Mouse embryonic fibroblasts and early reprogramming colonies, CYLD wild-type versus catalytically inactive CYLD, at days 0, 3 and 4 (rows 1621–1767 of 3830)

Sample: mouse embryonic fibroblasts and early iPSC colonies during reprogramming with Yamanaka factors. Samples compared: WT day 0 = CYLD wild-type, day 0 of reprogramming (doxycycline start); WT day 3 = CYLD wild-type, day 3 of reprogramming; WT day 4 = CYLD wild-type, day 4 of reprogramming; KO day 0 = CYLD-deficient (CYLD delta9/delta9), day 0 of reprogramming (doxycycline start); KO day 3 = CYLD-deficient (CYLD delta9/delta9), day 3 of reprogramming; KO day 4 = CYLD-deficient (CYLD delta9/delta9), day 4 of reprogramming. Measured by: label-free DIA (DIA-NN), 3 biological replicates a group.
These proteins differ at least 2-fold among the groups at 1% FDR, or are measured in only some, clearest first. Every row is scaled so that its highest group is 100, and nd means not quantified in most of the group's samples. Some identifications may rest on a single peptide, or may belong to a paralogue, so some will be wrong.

  Timp1 (Metalloproteinase inhibitor 1) [P12032] [WT day 0 = 65, WT day 3 = 36, WT day 4 = 36, KO day 0 = 100, KO day 3 = 68, KO day 4 = 49]
  Kif20b (Kinesin-like protein KIF20B) [Q80WE4] [WT day 0 = 40, WT day 3 = 52, WT day 4 = 35, KO day 0 = 49, KO day 3 = 72, KO day 4 = 100]
  Tubb4a (Tubulin beta-4A chain) [Q9D6F9] [WT day 0 = nd, WT day 3 = 58, WT day 4 = 100, KO day 0 = nd, KO day 3 = 23, KO day 4 = nd]
  Tmem35a (Novel acetylcholine receptor chaperone) [Q9D328] [WT day 0 = 24, WT day 3 = 38, WT day 4 = nd, KO day 0 = 92, KO day 3 = 72, KO day 4 = 100]
  Psmd10 (26S proteasome non-ATPase regulatory subunit 10) [Q9Z2X2] [WT day 0 = 59, WT day 3 = 95, WT day 4 = 100, KO day 0 = 33, KO day 3 = 59, KO day 4 = 57]
  Nr2f2 (COUP transcription factor 2) [P43135] [WT day 0 = 100, WT day 3 = 33, WT day 4 = 32, KO day 0 = 89, KO day 3 = 45, KO day 4 = 50]
  Nol7 (U3 small nucleolar RNA-associated protein NOL7) [Q9D7Z3] [WT day 0 = 42, WT day 3 = 52, WT day 4 = 47, KO day 0 = 46, KO day 3 = 78, KO day 4 = 100]
  Psmg2 (Proteasome assembly chaperone 2) [Q9EST4] [WT day 0 = 46, WT day 3 = 90, WT day 4 = 100, KO day 0 = 41, KO day 3 = 30, KO day 4 = 32]
  Top2a/Top2b (DNA topoisomerase 2-alpha) [Q01320] [WT day 0 = 42, WT day 3 = 55, WT day 4 = 41, KO day 0 = 95, KO day 3 = 97, KO day 4 = 100]
  Ephb2 (Ephrin type-B receptor 2) [P54763] [WT day 0 = 69, WT day 3 = 29, WT day 4 = 37, KO day 0 = 100, KO day 3 = 79, KO day 4 = 57]
  Gsto1 (Glutathione S-transferase omega-1) [O09131] [WT day 0 = 84, WT day 3 = 84, WT day 4 = 100, KO day 0 = 42, KO day 3 = 43, KO day 4 = 35]
  Asap1 (Arf-GAP with SH3 domain, ANK repeat and PH domain-containing protein 1) [Q9QWY8] [WT day 0 = 99, WT day 3 = 90, WT day 4 = 100, KO day 0 = 69, KO day 3 = 49, KO day 4 = 38]
  Zwilch (Protein zwilch homolog) [Q8R060] [WT day 0 = 100, WT day 3 = 85, WT day 4 = 59, KO day 0 = 45, KO day 3 = 34, KO day 4 = 42]
  Atp11c (Phospholipid-transporting ATPase 11C) [Q9QZW0] [WT day 0 = 46, WT day 3 = 72, WT day 4 = 71, KO day 0 = 46, KO day 3 = 92, KO day 4 = 100]
  Mrps6 (Small ribosomal subunit protein bS6m) [P58064] [WT day 0 = 40, WT day 3 = 60, WT day 4 = 61, KO day 0 = 73, KO day 3 = 90, KO day 4 = 100]
  Cdca5 (Sororin) [Q9CPY3] [WT day 0 = 36, WT day 3 = 54, WT day 4 = 44, KO day 0 = 46, KO day 3 = 77, KO day 4 = 100]
  Adarb1 (Double-stranded RNA-specific editase 1) [Q91ZS8] [WT day 0 = nd, WT day 3 = 70, WT day 4 = 72, KO day 0 = 20, KO day 3 = 100, KO day 4 = 78]
  Ilvbl (2-hydroxyacyl-CoA lyase 2) [Q8BU33] [WT day 0 = 100, WT day 3 = 27, WT day 4 = 38, KO day 0 = 72, KO day 3 = 47, KO day 4 = 46]
  Chmp3 (Charged multivesicular body protein 3) [Q9CQ10] [WT day 0 = 45, WT day 3 = 82, WT day 4 = 100, KO day 0 = 38, KO day 3 = 56, KO day 4 = 51]
  H3c1/H3c2 (Histone H3.1) [P68433] [WT day 0 = 41, WT day 3 = 75, WT day 4 = 32, KO day 0 = 45, KO day 3 = 100, KO day 4 = 96]
  Jph2 (Junctophilin-2) [Q9ET78] [WT day 0 = 100, WT day 3 = nd, WT day 4 = nd, KO day 0 = 100, KO day 3 = 25, KO day 4 = nd]
  Plcb3 (1-phosphatidylinositol 4,5-bisphosphate phosphodiesterase beta-3) [P51432] [WT day 0 = 80, WT day 3 = 76, WT day 4 = 100, KO day 0 = 42, KO day 3 = 54, KO day 4 = 49]
  Tut1 (Speckle targeted PIP5K1A-regulated poly(A) polymerase) [Q8R3F9] [WT day 0 = 48, WT day 3 = 100, WT day 4 = 100, KO day 0 = 37, KO day 3 = 77, KO day 4 = 80]
  Tdrkh (Tudor and KH domain-containing protein) [Q80VL1] [WT day 0 = 100, WT day 3 = nd, WT day 4 = nd, KO day 0 = 44, KO day 3 = 25, KO day 4 = nd]
  Cul7 (Cullin-7) [Q8VE73] [WT day 0 = 100, WT day 3 = 60, WT day 4 = 71, KO day 0 = 65, KO day 3 = 38, KO day 4 = 47]
  Fermt2 (Fermitin family homolog 2) [Q8CIB5] [WT day 0 = 100, WT day 3 = 56, WT day 4 = 59, KO day 0 = 59, KO day 3 = 45, KO day 4 = 35]
  Hat1 (Histone acetyltransferase type B catalytic subunit) [Q8BY71] [WT day 0 = 43, WT day 3 = 100, WT day 4 = 66, KO day 0 = 26, KO day 3 = 46, KO day 4 = 59]
  Clptm1 (Putative lipid scramblase CLPTM1) [Q8VBZ3] [WT day 0 = 86, WT day 3 = 34, WT day 4 = 44, KO day 0 = 100, KO day 3 = 68, KO day 4 = 75]
  Pcnp (PEST proteolytic signal-containing nuclear protein) [Q6P8I4] [WT day 0 = 87, WT day 3 = 100, WT day 4 = 100, KO day 0 = 46, KO day 3 = 39, KO day 4 = 40]
  Atad1 (Outer mitochondrial transmembrane helix translocase) [Q9D5T0] [WT day 0 = 41, WT day 3 = 59, WT day 4 = 53, KO day 0 = 65, KO day 3 = 100, KO day 4 = 96]
  Ccnh (Cyclin-H) [Q61458] [WT day 0 = 65, WT day 3 = 100, WT day 4 = 85, KO day 0 = 44, KO day 3 = 80, KO day 4 = 91]
  Banf1 (Barrier-to-autointegration factor) [O54962] [WT day 0 = 33, WT day 3 = 60, WT day 4 = 47, KO day 0 = 37, KO day 3 = 90, KO day 4 = 100]
  Smarca5 (SWI/SNF-related matrix-associated actin-dependent regulator of chromatin subfamily A member 5) [Q91ZW3] [WT day 0 = 45, WT day 3 = 58, WT day 4 = 55, KO day 0 = 77, KO day 3 = 84, KO day 4 = 100]
  Akr1b7 (Aldo-keto reductase family 1 member B7) [P21300] [WT day 0 = 100, WT day 3 = 28, WT day 4 = 49, KO day 0 = 78, KO day 3 = 52, KO day 4 = 45]
  Ciao3 (Cytosolic iron-sulfur assembly component 3) [Q7TMW6] [WT day 0 = nd, WT day 3 = 90, WT day 4 = 100, KO day 0 = 91, KO day 3 = 42, KO day 4 = 30]
  Dap3 (Small ribosomal subunit protein mS29) [Q9ER88] [WT day 0 = 38, WT day 3 = 58, WT day 4 = 56, KO day 0 = 60, KO day 3 = 93, KO day 4 = 100]
  Macroh2a2/Macroh2a1 (Core histone macro-H2A.2) [Q8CCK0] [WT day 0 = 54, WT day 3 = 36, WT day 4 = 34, KO day 0 = 100, KO day 3 = 92, KO day 4 = 64]
  Gemin7 (Gem-associated protein 7) [Q9CWY4] [WT day 0 = 35, WT day 3 = 100, WT day 4 = 83, KO day 0 = 28, KO day 3 = 52, KO day 4 = 63]
  Pcna (Proliferating cell nuclear antigen) [P17918] [WT day 0 = 50, WT day 3 = 100, WT day 4 = 79, KO day 0 = 31, KO day 3 = 52, KO day 4 = 52]
  Armcx1 (Armadillo repeat-containing X-linked protein 1) [Q9CX83] [WT day 0 = 61, WT day 3 = 13, WT day 4 = 20, KO day 0 = 100, KO day 3 = 33, KO day 4 = 29]
  Smpd4 (Sphingomyelin phosphodiesterase 4) [Q6ZPR5] [WT day 0 = 42, WT day 3 = 57, WT day 4 = 53, KO day 0 = 70, KO day 3 = 85, KO day 4 = 100]
  Myo1e/Myo1f (Unconventional myosin-Ie) [E9Q634] [WT day 0 = 18, WT day 3 = 78, WT day 4 = 100, KO day 0 = 44, KO day 3 = 75, KO day 4 = 60]
  Arrb2 (Beta-arrestin-2) [Q91YI4] [WT day 0 = 38, WT day 3 = 100, WT day 4 = 73, KO day 0 = 23, KO day 3 = 47, KO day 4 = 67]
  Mis18bp1 (Mis18-binding protein 1) [Q80WQ8] [WT day 0 = 29, WT day 3 = 58, WT day 4 = 65, KO day 0 = 61, KO day 3 = 73, KO day 4 = 100]
  Tmem79 (Transmembrane protein 79) [Q9D709] [WT day 0 = nd, WT day 3 = 44, WT day 4 = 100, KO day 0 = nd, KO day 3 = 31, KO day 4 = 30]
  Lmbrd1 (Lysosomal cobalamin transport escort protein LMBD1) [Q8K0B2] [WT day 0 = 60, WT day 3 = 28, WT day 4 = 39, KO day 0 = 100, KO day 3 = 57, KO day 4 = 50]
  Dop1b (Protein DOP1B) [Q3UHQ6] [WT day 0 = nd, WT day 3 = 61, WT day 4 = 100, KO day 0 = nd, KO day 3 = nd, KO day 4 = 22]
  Sfxn3 (Sideroflexin-3) [Q91V61] [WT day 0 = 77, WT day 3 = 27, WT day 4 = 42, KO day 0 = 100, KO day 3 = 65, KO day 4 = 52]
  Iars1 (Isoleucine--tRNA ligase, cytoplasmic) [Q8BU30] [WT day 0 = 52, WT day 3 = 87, WT day 4 = 100, KO day 0 = 40, KO day 3 = 71, KO day 4 = 67]
  Prpf6 (Pre-mRNA-processing factor 6) [Q91YR7] [WT day 0 = 45, WT day 3 = 57, WT day 4 = 54, KO day 0 = 74, KO day 3 = 82, KO day 4 = 100]
  Pafah1b1 (Platelet-activating factor acetylhydrolase IB subunit beta) [P63005] [WT day 0 = 77, WT day 3 = 92, WT day 4 = 100, KO day 0 = 50, KO day 3 = 46, KO day 4 = 42]
  Lyrm4 (LYR motif-containing protein 4) [Q8K215] [WT day 0 = 33, WT day 3 = 41, WT day 4 = 56, KO day 0 = 61, KO day 3 = 98, KO day 4 = 100]
  Bcl2l1 (Bcl-2-like protein 1) [Q64373] [WT day 0 = 100, WT day 3 = 27, WT day 4 = 47, KO day 0 = 28, KO day 3 = 20, KO day 4 = 24]
  Aagab (Alpha- and gamma-adaptin-binding protein p34) [Q8R2R3] [WT day 0 = 48, WT day 3 = 81, WT day 4 = 100, KO day 0 = 28, KO day 3 = 29, KO day 4 = 31]
  Cops7a (COP9 signalosome complex subunit 7a) [Q9CZ04] [WT day 0 = 56, WT day 3 = 100, WT day 4 = 96, KO day 0 = 36, KO day 3 = 42, KO day 4 = 37]
  Utp11 (Probable U3 small nucleolar RNA-associated protein 11) [Q9CZJ1] [WT day 0 = 40, WT day 3 = 49, WT day 4 = 51, KO day 0 = 47, KO day 3 = 85, KO day 4 = 100]
  Sptbn1 (Spectrin beta chain, non-erythrocytic 1) [Q62261] [WT day 0 = 90, WT day 3 = 49, WT day 4 = 54, KO day 0 = 100, KO day 3 = 53, KO day 4 = 52]
  Rpf1 (Ribosome production factor 1) [Q7TND5] [WT day 0 = 42, WT day 3 = 56, WT day 4 = 51, KO day 0 = 50, KO day 3 = 82, KO day 4 = 100]
  Adi1 (Acireductone dioxygenase) [Q99JT9] [WT day 0 = 41, WT day 3 = 90, WT day 4 = 100, KO day 0 = 24, KO day 3 = 40, KO day 4 = 41]
  Tmem65 (Transmembrane protein 65) [Q4VAE3] [WT day 0 = 38, WT day 3 = 64, WT day 4 = 81, KO day 0 = 53, KO day 3 = 85, KO day 4 = 100]
  Cnot2 (CCR4-NOT transcription complex subunit 2) [Q8C5L3] [WT day 0 = 100, WT day 3 = 84, WT day 4 = 85, KO day 0 = 67, KO day 3 = 42, KO day 4 = 41]
  Dcaf1 (DDB1- and CUL4-associated factor 1) [Q80TR8] [WT day 0 = 43, WT day 3 = 100, WT day 4 = 88, KO day 0 = 36, KO day 3 = 66, KO day 4 = 70]
  Arpc5l (Actin-related protein 2/3 complex subunit 5-like protein) [Q9D898] [WT day 0 = 100, WT day 3 = 49, WT day 4 = 51, KO day 0 = 50, KO day 3 = 39, KO day 4 = 34]
  Slx9 (Ribosome biogenesis protein SLX9 homolog) [P58468] [WT day 0 = 41, WT day 3 = 100, WT day 4 = 68, KO day 0 = 27, KO day 3 = 61, KO day 4 = 66]
  Rsl24d1 (Probable ribosome biogenesis protein RLP24) [Q99L28] [WT day 0 = 36, WT day 3 = 68, WT day 4 = 56, KO day 0 = 54, KO day 3 = 87, KO day 4 = 100]
  Yipf5 (Protein YIPF5) [Q9EQQ2] [WT day 0 = 99, WT day 3 = 34, WT day 4 = 40, KO day 0 = 100, KO day 3 = 46, KO day 4 = 45]
  Wdr36 (WD repeat domain 36) [Q3TAQ9] [WT day 0 = 46, WT day 3 = 52, WT day 4 = 49, KO day 0 = 43, KO day 3 = 82, KO day 4 = 100]
  Ptcd1 (Pentatricopeptide repeat-containing protein 1, mitochondrial) [Q8C2E4] [WT day 0 = 41, WT day 3 = 66, WT day 4 = 64, KO day 0 = 58, KO day 3 = 91, KO day 4 = 100]
  Cd82 (CD82 antigen) [P40237] [WT day 0 = 34, WT day 3 = 38, WT day 4 = 37, KO day 0 = 90, KO day 3 = 100, KO day 4 = 85]
  Tgfbi (Transforming growth factor-beta-induced protein ig-h3) [P82198] [WT day 0 = 30, WT day 3 = 34, WT day 4 = 34, KO day 0 = 68, KO day 3 = 100, KO day 4 = 100]
  2700097O09Rik (RIKEN cDNA 2700097O09 gene) [Q6PGK3] [WT day 0 = 45, WT day 3 = 98, WT day 4 = 100, KO day 0 = nd, KO day 3 = 30, KO day 4 = 60]
  Ncstn (Nicastrin) [P57716] [WT day 0 = 53, WT day 3 = 37, WT day 4 = 38, KO day 0 = 100, KO day 3 = 82, KO day 4 = 67]
  Bag1 (BAG family molecular chaperone regulator 1) [Q60739] [WT day 0 = 100, WT day 3 = 66, WT day 4 = 69, KO day 0 = 49, KO day 3 = 36, KO day 4 = 38]
  Mars1 (Methionine--tRNA ligase, cytoplasmic) [Q68FL6] [WT day 0 = 52, WT day 3 = 100, WT day 4 = 99, KO day 0 = 44, KO day 3 = 81, KO day 4 = 74]
  P4ha3 (Prolyl 4-hydroxylase subunit alpha-3) [Q6W3F0] [WT day 0 = 100, WT day 3 = 36, WT day 4 = 39, KO day 0 = 81, KO day 3 = 47, KO day 4 = 39]
  Lclat1 (Lysocardiolipin acyltransferase 1) [Q3UN02] [WT day 0 = 100, WT day 3 = 33, WT day 4 = 39, KO day 0 = 100, KO day 3 = 68, KO day 4 = 62]
  Ctps1 (CTP synthase 1) [P70698] [WT day 0 = 68, WT day 3 = 100, WT day 4 = 93, KO day 0 = 35, KO day 3 = 57, KO day 4 = 55]
  Anxa5 (Annexin A5) [P48036] [WT day 0 = 98, WT day 3 = 91, WT day 4 = 100, KO day 0 = 71, KO day 3 = 49, KO day 4 = 38]
  Arih1 (E3 ubiquitin-protein ligase ARIH1) [Q9Z1K5] [WT day 0 = 74, WT day 3 = 94, WT day 4 = 100, KO day 0 = 43, KO day 3 = 51, KO day 4 = 43]
  Psma7 (Proteasome subunit alpha type-7) [Q9Z2U0] [WT day 0 = 69, WT day 3 = 83, WT day 4 = 100, KO day 0 = 43, KO day 3 = 45, KO day 4 = 41]
  Golgb1 (Golgi autoantigen, golgin subfamily b, macrogolgin 1) [E9PVZ8] [WT day 0 = 60, WT day 3 = 35, WT day 4 = 46, KO day 0 = 100, KO day 3 = 54, KO day 4 = 51]
  Gemin6 (Gem-associated protein 6) [Q9CX53] [WT day 0 = 29, WT day 3 = 100, WT day 4 = 83, KO day 0 = 31, KO day 3 = 50, KO day 4 = 50]
  Hdac6 (Protein deacetylase HDAC6) [Q9Z2V5] [WT day 0 = 89, WT day 3 = 69, WT day 4 = 100, KO day 0 = 58, KO day 3 = 51, KO day 4 = 34]
  Wdr45 (WD repeat domain phosphoinositide-interacting protein 4) [Q91VM3] [WT day 0 = 66, WT day 3 = 97, WT day 4 = 100, KO day 0 = 26, KO day 3 = 59, KO day 4 = 71]
  Epb41 (Protein 4.1) [P48193] [WT day 0 = 45, WT day 3 = 100, WT day 4 = 97, KO day 0 = 44, KO day 3 = 86, KO day 4 = 87]
  Btaf1 (B-TFIID TATA-box-binding protein-associated factor 1) [E9QAE3] [WT day 0 = 63, WT day 3 = 100, WT day 4 = 93, KO day 0 = 38, KO day 3 = 77, KO day 4 = 83]
  Rnf43 (E3 ubiquitin-protein ligase RNF43) [Q5NCP0] [WT day 0 = 70, WT day 3 = 28, WT day 4 = 37, KO day 0 = 100, KO day 3 = 42, KO day 4 = 33]
  Lrpprc (Leucine-rich PPR motif-containing protein, mitochondrial) [Q6PB66] [WT day 0 = 41, WT day 3 = 58, WT day 4 = 58, KO day 0 = 74, KO day 3 = 97, KO day 4 = 100]
  Ecscr (Endothelial cell-specific chemotaxis regulator) [Q3TZW0] [WT day 0 = nd, WT day 3 = nd, WT day 4 = 30, KO day 0 = 17, KO day 3 = 100, KO day 4 = 73]
  Sumf1 (Formylglycine-generating enzyme) [Q8R0F3] [WT day 0 = 82, WT day 3 = 37, WT day 4 = 46, KO day 0 = 100, KO day 3 = 67, KO day 4 = 64]
  Lmnb1 (Lamin-B1) [P14733] [WT day 0 = 57, WT day 3 = 50, WT day 4 = 43, KO day 0 = 100, KO day 3 = 84, KO day 4 = 88]
  Cry1/Cry2 (Cryptochrome-1) [P97784] [WT day 0 = 32, WT day 3 = 100, WT day 4 = 78, KO day 0 = 30, KO day 3 = 49, KO day 4 = 55]
  Rufy3 (Protein RUFY3) [Q9D394] [WT day 0 = 63, WT day 3 = 95, WT day 4 = 100, KO day 0 = 36, KO day 3 = 73, KO day 4 = 79]
  Osbpl5 (Oxysterol-binding protein-related protein 5) [Q9ER64] [WT day 0 = 100, WT day 3 = 28, WT day 4 = 30, KO day 0 = 80, KO day 3 = 41, KO day 4 = 49]
  Nme2 (Nucleoside diphosphate kinase B) [Q01768] [WT day 0 = 73, WT day 3 = 80, WT day 4 = 100, KO day 0 = 34, KO day 3 = 47, KO day 4 = 35]
  Pkd2 (Polycystin-2) [O35245] [WT day 0 = 99, WT day 3 = 39, WT day 4 = 40, KO day 0 = 100, KO day 3 = 56, KO day 4 = 45]
  Baz2a (Bromodomain adjacent to zinc finger domain protein 2A) [Q91YE5] [WT day 0 = 35, WT day 3 = 57, WT day 4 = 65, KO day 0 = 36, KO day 3 = 79, KO day 4 = 100]
  Kidins220 (Kinase D-interacting substrate 220) [E9Q9B7] [WT day 0 = 92, WT day 3 = 32, WT day 4 = 48, KO day 0 = 100, KO day 3 = 46, KO day 4 = 53]
  Prdx4 (Peroxiredoxin-4) [O08807] [WT day 0 = 72, WT day 3 = 40, WT day 4 = 37, KO day 0 = 100, KO day 3 = 69, KO day 4 = 68]
  Casc3 (Protein CASC3) [Q8K3W3] [WT day 0 = 84, WT day 3 = 97, WT day 4 = 100, KO day 0 = 58, KO day 3 = 38, KO day 4 = 48]
  Alad (Delta-aminolevulinic acid dehydratase) [P10518] [WT day 0 = 39, WT day 3 = 100, WT day 4 = 96, KO day 0 = 36, KO day 3 = 37, KO day 4 = 30]
  Nfya (Nuclear transcription factor Y subunit alpha) [P23708] [WT day 0 = 37, WT day 3 = 100, WT day 4 = 59, KO day 0 = 33, KO day 3 = 41, KO day 4 = 46]
  Adam15 (Disintegrin and metalloproteinase domain-containing protein 15) [O88839] [WT day 0 = 37, WT day 3 = 53, WT day 4 = 54, KO day 0 = 76, KO day 3 = 100, KO day 4 = 97]
  Scpep1 (Retinoid-inducible serine carboxypeptidase) [Q920A5] [WT day 0 = 63, WT day 3 = 34, WT day 4 = 34, KO day 0 = 100, KO day 3 = 66, KO day 4 = 40]
  Pfn2 (Profilin-2) [Q9JJV2] [WT day 0 = 68, WT day 3 = 82, WT day 4 = 100, KO day 0 = 43, KO day 3 = 46, KO day 4 = 35]
  Ogfod1 (Prolyl 3-hydroxylase OGFOD1) [Q3U0K8] [WT day 0 = 100, WT day 3 = 63, WT day 4 = 87, KO day 0 = 32, KO day 3 = 51, KO day 4 = 45]
  Hck (Tyrosine-protein kinase HCK) [P08103] [WT day 0 = nd, WT day 3 = 75, WT day 4 = 100, KO day 0 = nd, KO day 3 = 35, KO day 4 = 45]
  Ivns1abp (Influenza virus NS1A-binding protein homolog) [Q920Q8] [WT day 0 = 56, WT day 3 = 100, WT day 4 = 59, KO day 0 = 24, KO day 3 = 63, KO day 4 = 68]
  Hdhd3 (Haloacid dehalogenase-like hydrolase domain-containing protein 3) [Q9CYW4] [WT day 0 = 83, WT day 3 = 24, WT day 4 = 37, KO day 0 = 100, KO day 3 = 84, KO day 4 = 82]
  Faf2 (FAS-associated factor 2) [Q3TDN2] [WT day 0 = 66, WT day 3 = 36, WT day 4 = 48, KO day 0 = 100, KO day 3 = 70, KO day 4 = 63]
  Enah (Protein enabled homolog) [Q03173] [WT day 0 = 100, WT day 3 = 61, WT day 4 = 73, KO day 0 = 66, KO day 3 = 45, KO day 4 = 36]
  Cops6 (COP9 signalosome complex subunit 6) [O88545] [WT day 0 = 83, WT day 3 = 100, WT day 4 = 93, KO day 0 = 40, KO day 3 = 53, KO day 4 = 52]
  Ark2n (Protein ARK2N) [Q8BH50] [WT day 0 = 39, WT day 3 = 79, WT day 4 = 100, KO day 0 = 25, KO day 3 = 24, KO day 4 = 29]
  Mybbp1a (Myb-binding protein 1A) [Q7TPV4] [WT day 0 = 42, WT day 3 = 50, WT day 4 = 47, KO day 0 = 52, KO day 3 = 82, KO day 4 = 100]
  Mfn2 (Mitofusin-2) [Q80U63] [WT day 0 = 60, WT day 3 = 34, WT day 4 = 33, KO day 0 = 100, KO day 3 = 40, KO day 4 = 48]
  Appl1 (DCC-interacting protein 13-alpha) [Q8K3H0] [WT day 0 = 76, WT day 3 = 100, WT day 4 = 99, KO day 0 = 40, KO day 3 = 55, KO day 4 = 51]
  Rab11fip5 (Rab11 family-interacting protein 5) [Q8R361] [WT day 0 = 40, WT day 3 = 54, WT day 4 = 100, KO day 0 = 56, KO day 3 = 96, KO day 4 = 83]
  Rasal2 (RAS protein activator-like 2) [E9PW37] [WT day 0 = 76, WT day 3 = 86, WT day 4 = 100, KO day 0 = 43, KO day 3 = 40, KO day 4 = 42]
  Ppp2r5d (Serine/threonine-protein phosphatase 2A 56 kDa regulatory subunit) [Q7TNL5] [WT day 0 = 64, WT day 3 = 100, WT day 4 = 94, KO day 0 = 35, KO day 3 = 57, KO day 4 = 57]
  Col16a1 (Collagen alpha-1(XVI) chain) [Q8BLX7] [WT day 0 = 69, WT day 3 = 26, WT day 4 = 26, KO day 0 = 100, KO day 3 = 54, KO day 4 = 24]
  Mcub (Calcium uniporter regulatory subunit MCUb, mitochondrial) [Q810S1] [WT day 0 = 42, WT day 3 = 47, WT day 4 = 49, KO day 0 = 76, KO day 3 = 100, KO day 4 = 100]
  Prdx5 (Peroxiredoxin-5, mitochondrial) [P99029] [WT day 0 = 100, WT day 3 = 52, WT day 4 = 58, KO day 0 = 63, KO day 3 = 52, KO day 4 = 39]
  Mterf2 (Transcription termination factor 2, mitochondrial) [Q8BKY8] [WT day 0 = 22, WT day 3 = 29, WT day 4 = 35, KO day 0 = 62, KO day 3 = 100, KO day 4 = 96]
  Coa5 (Cytochrome c oxidase assembly factor 5) [Q99M07] [WT day 0 = 71, WT day 3 = 35, WT day 4 = 32, KO day 0 = 100, KO day 3 = 53, KO day 4 = 48]
  Uba52 (Ubiquitin-ribosomal protein eL40 fusion protein) [P62984] [WT day 0 = 100, WT day 3 = 86, WT day 4 = 89, KO day 0 = 77, KO day 3 = 49, KO day 4 = 45]
  Srsf9 (Serine/arginine-rich splicing factor 9) [Q9D0B0] [WT day 0 = 52, WT day 3 = 35, WT day 4 = 36, KO day 0 = 100, KO day 3 = 66, KO day 4 = 67]
  Isoc1 (Isochorismatase domain-containing protein 1) [Q91V64] [WT day 0 = 27, WT day 3 = 100, WT day 4 = 80, KO day 0 = nd, KO day 3 = 67, KO day 4 = 63]
  Trap1 (Heat shock protein 75 kDa, mitochondrial) [Q9CQN1] [WT day 0 = 42, WT day 3 = 60, WT day 4 = 66, KO day 0 = 77, KO day 3 = 94, KO day 4 = 100]
  Vwa5a (von Willebrand factor A domain-containing protein 5A) [Q99KC8] [WT day 0 = 100, WT day 3 = 53, WT day 4 = 80, KO day 0 = 61, KO day 3 = 53, KO day 4 = 33]
  Gga3 (ADP-ribosylation factor-binding protein GGA3) [Q8BMI3] [WT day 0 = 100, WT day 3 = 79, WT day 4 = 68, KO day 0 = nd, KO day 3 = 24, KO day 4 = 21]
  Kiaa0319l (Dyslexia-associated protein KIAA0319-like protein) [Q8K135] [WT day 0 = 27, WT day 3 = 64, WT day 4 = 67, KO day 0 = 58, KO day 3 = 86, KO day 4 = 100]
  Limk2 (LIM domain kinase 2) [O54785] [WT day 0 = 33, WT day 3 = 96, WT day 4 = 100, KO day 0 = 43, KO day 3 = 71, KO day 4 = 65]
  Rrp15 (RRP15-like protein) [Q9CYX7] [WT day 0 = 39, WT day 3 = 53, WT day 4 = 55, KO day 0 = 58, KO day 3 = 85, KO day 4 = 100]
  Atp7a (Copper-transporting ATPase 1) [Q64430] [WT day 0 = 47, WT day 3 = 41, WT day 4 = 60, KO day 0 = 49, KO day 3 = 99, KO day 4 = 100]
  Plaa (Phospholipase A-2-activating protein) [P27612] [WT day 0 = 73, WT day 3 = 85, WT day 4 = 100, KO day 0 = 45, KO day 3 = 51, KO day 4 = 44]
  Kif20a (Kinesin-like protein KIF20A) [P97329] [WT day 0 = 67, WT day 3 = 55, WT day 4 = 38, KO day 0 = 95, KO day 3 = 81, KO day 4 = 100]
  Metap2 (Methionine aminopeptidase 2) [O08663] [WT day 0 = 100, WT day 3 = 56, WT day 4 = 58, KO day 0 = 53, KO day 3 = 32, KO day 4 = 27]
  Mgat1 (Alpha-1,3-mannosyl-glycoprotein 2-beta-N-acetylglucosaminyltransferase) [P27808] [WT day 0 = 82, WT day 3 = 35, WT day 4 = 39, KO day 0 = 100, KO day 3 = 68, KO day 4 = 61]
  Cyb5a (Cytochrome b5) [P56395] [WT day 0 = 47, WT day 3 = 37, WT day 4 = 36, KO day 0 = 100, KO day 3 = 87, KO day 4 = 74]
  Acap2 (Arf-GAP with coiled-coil, ANK repeat and PH domain-containing protein 2) [Q6ZQK5] [WT day 0 = 67, WT day 3 = 88, WT day 4 = 100, KO day 0 = 38, KO day 3 = 64, KO day 4 = 58]
  Syne2 (Nesprin-2) [Q6ZWQ0] [WT day 0 = 42, WT day 3 = 70, WT day 4 = 73, KO day 0 = 48, KO day 3 = 91, KO day 4 = 100]
  Eif1ad (Probable RNA-binding protein EIF1AD) [Q3THJ3] [WT day 0 = 31, WT day 3 = 100, WT day 4 = 71, KO day 0 = 26, KO day 3 = 45, KO day 4 = 51]
  Rad23a/Rad23b (UV excision repair protein RAD23 homolog A) [P54726] [WT day 0 = 79, WT day 3 = 100, WT day 4 = 97, KO day 0 = 37, KO day 3 = 68, KO day 4 = 54]
  Sugt1 (Protein SGT1 homolog) [Q9CX34] [WT day 0 = 87, WT day 3 = 97, WT day 4 = 100, KO day 0 = 47, KO day 3 = 43, KO day 4 = 42]
  Slc25a32 (Solute carrier family 25 member 32) [Q8BMG8] [WT day 0 = 34, WT day 3 = 47, WT day 4 = 42, KO day 0 = 71, KO day 3 = 100, KO day 4 = 93]
  Dnajb12 (DnaJ homolog subfamily B member 12) [Q9QYI4] [WT day 0 = 62, WT day 3 = 38, WT day 4 = 43, KO day 0 = 100, KO day 3 = 57, KO day 4 = 61]
  Q91WE4 (UPF0729 protein C18orf32 homolog) [WT day 0 = 100, WT day 3 = 30, WT day 4 = 41, KO day 0 = 87, KO day 3 = 57, KO day 4 = 47]